== Proteome of fermentation-deficient Escherichia coli carrying a reverse β-oxidation pathway across adaptive laboratory evolution ==

The Escherichia coli strain CM15 has its normal mixed-acid fermentation pathways knocked out, so without oxygen it cannot regenerate NAD+ and stop glycolysis from stalling. A plasmid-borne reverse β-oxidation pathway, which builds medium-chain fatty alcohols from acetyl-CoA while consuming NADH, restores anaerobic growth and ties growth to product formation. The strain was passaged repeatedly on glucose in minimal medium, and single clones taken after 6, 12 and 18 rounds were grown alongside the unevolved starting strain.

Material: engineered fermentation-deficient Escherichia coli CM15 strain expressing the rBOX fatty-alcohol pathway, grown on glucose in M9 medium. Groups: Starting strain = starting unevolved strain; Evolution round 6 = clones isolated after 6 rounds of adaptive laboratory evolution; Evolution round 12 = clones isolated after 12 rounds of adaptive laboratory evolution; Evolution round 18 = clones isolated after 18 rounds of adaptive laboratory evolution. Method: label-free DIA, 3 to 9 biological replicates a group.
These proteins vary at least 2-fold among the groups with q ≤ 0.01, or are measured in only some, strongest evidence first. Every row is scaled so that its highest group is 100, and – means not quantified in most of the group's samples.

clpA (ATP-dependent Clp protease ATP-binding subunit ClpA): Starting strain = 9, Evolution round 6 = 35, Evolution round 12 = 86, Evolution round 18 = 100; asnB (Asparagine synthetase B [glutamine-hydrolyzing]): Starting strain = 13, Evolution round 6 = 55, Evolution round 12 = 73, Evolution round 18 = 100; tnaA (Tryptophanase): Starting strain = 100, Evolution round 6 = 33, Evolution round 12 = 15, Evolution round 18 = 13; sdhA (Succinate dehydrogenase flavoprotein subunit): Starting strain = 100, Evolution round 6 = 59, Evolution round 12 = 11, Evolution round 18 = 12; yqhD (NADPH-dependent aldehyde reductase YqhD): Starting strain = 20, Evolution round 6 = 63, Evolution round 12 = 100, Evolution round 18 = 89; lipA (Lipoyl synthase): Starting strain = 16, Evolution round 6 = 62, Evolution round 12 = 74, Evolution round 18 = 100; pspB (Phage shock protein B): Starting strain = 100, Evolution round 6 = 30, Evolution round 12 = 13, Evolution round 18 = 16; deoB (Phosphopentomutase): Starting strain = 39, Evolution round 6 = 53, Evolution round 12 = 94, Evolution round 18 = 100; mlaC (Intermembrane phospholipid transport system binding protein MlaC): Starting strain = 100, Evolution round 6 = 57, Evolution round 12 = 34, Evolution round 18 = 18; cspC (Cold shock-like protein CspC): Starting strain = 100, Evolution round 6 = 60, Evolution round 12 = 20, Evolution round 18 = 25; crr (PTS system glucose-specific EIIA component): Starting strain = 64, Evolution round 6 = 36, Evolution round 12 = 72, Evolution round 18 = 100; ybaY (Uncharacterized lipoprotein YbaY): Starting strain = 100, Evolution round 6 = 61, Evolution round 12 = 36, Evolution round 18 = 22; nirB (Nitrite reductase (NADH) large subunit): Starting strain = –, Evolution round 6 = 26, Evolution round 12 = 100, Evolution round 18 = 85; yggL (Uncharacterized protein YggL): Starting strain = 100, Evolution round 6 = 30, Evolution round 12 = 30, Evolution round 18 = 27; sucD (Succinate--CoA ligase [ADP-forming] subunit alpha): Starting strain = 95, Evolution round 6 = 100, Evolution round 12 = 29, Evolution round 18 = 28; hchA (Protein/nucleic acid deglycase 1): Starting strain = 100, Evolution round 6 = 62, Evolution round 12 = 29, Evolution round 18 = 30; rpmD (Large ribosomal subunit protein uL30): Starting strain = 100, Evolution round 6 = 61, Evolution round 12 = 45, Evolution round 18 = 32; rpoZ (DNA-directed RNA polymerase subunit omega): Starting strain = 100, Evolution round 6 = 77, Evolution round 12 = 40, Evolution round 18 = 30; trxA (Thioredoxin 1): Starting strain = 100, Evolution round 6 = 98, Evolution round 12 = 69, Evolution round 18 = 46; gltA (Citrate synthase): Starting strain = 100, Evolution round 6 = 64, Evolution round 12 = 32, Evolution round 18 = 32; clpX (ATP-dependent Clp protease ATP-binding subunit ClpX): Starting strain = 37, Evolution round 6 = 64, Evolution round 12 = 74, Evolution round 18 = 100; gnd (6-phosphogluconate dehydrogenase, decarboxylating): Starting strain = 100, Evolution round 6 = 65, Evolution round 12 = 46, Evolution round 18 = 36; cbpA (Curved DNA-binding protein): Starting strain = 38, Evolution round 6 = 62, Evolution round 12 = 83, Evolution round 18 = 100; fabB (3-oxoacyl-[acyl-carrier-protein] synthase 1): Starting strain = 100, Evolution round 6 = 57, Evolution round 12 = 60, Evolution round 18 = 37; gss (Bifunctional glutathionylspermidine synthetase/amidase): Starting strain = –, Evolution round 6 = 48, Evolution round 12 = 100, Evolution round 18 = 77; acpP (Acyl carrier protein): Starting strain = 100, Evolution round 6 = 69, Evolution round 12 = 54, Evolution round 18 = 38.
tpx (Thiol peroxidase): Starting strain = 100, Evolution round 6 = 76, Evolution round 12 = 52, Evolution round 18 = 39; purT (Formate-dependent phosphoribosylglycinamide formyltransferase): Starting strain = 42, Evolution round 6 = 78, Evolution round 12 = 95, Evolution round 18 = 100; fabD (Malonyl CoA-acyl carrier protein transacylase): Starting strain = 100, Evolution round 6 = 49, Evolution round 12 = 51, Evolution round 18 = 37; dmsA (Dimethyl sulfoxide reductase DmsA): Starting strain = 44, Evolution round 6 = 54, Evolution round 12 = 100, Evolution round 18 = 67; dmsB (Anaerobic dimethyl sulfoxide reductase chain B): Starting strain = 44, Evolution round 6 = 53, Evolution round 12 = 100, Evolution round 18 = 79; serC (Phosphoserine aminotransferase): Starting strain = 100, Evolution round 6 = 70, Evolution round 12 = 57, Evolution round 18 = 44; mdh (Malate dehydrogenase): Starting strain = 100, Evolution round 6 = 62, Evolution round 12 = 51, Evolution round 18 = 43; murC (UDP-N-acetylmuramate--L-alanine ligase): Starting strain = –, Evolution round 6 = 49, Evolution round 12 = 75, Evolution round 18 = 100; prfB (Peptide chain release factor RF2): Starting strain = –, Evolution round 6 = 44, Evolution round 12 = 75, Evolution round 18 = 100; sodB (Superoxide dismutase [Fe]): Starting strain = 100, Evolution round 6 = 77, Evolution round 12 = 66, Evolution round 18 = 48.

The native aldehyde reductase YqhD, whose activity overlaps the pathway's alcohol-forming step, rises from the starting strain to later rounds, while 6-phosphogluconate dehydrogenase (gnd) declines steadily. Succinate dehydrogenase (sdhA), citrate synthase and tryptophanase are highest in the starting strain, and succinyl-CoA ligase stays high through round 6 before falling, whereas nitrite reductase and DMSO reductase subunits peak in evolved clones. Each evolved group pools clones from separate evolution lineages that carry different mutations and grew at different rates, so the profile mixes evolutionary change with differences in growth state at sampling. The replicates within each group are repeat cultures of a few clones, not independent isolates.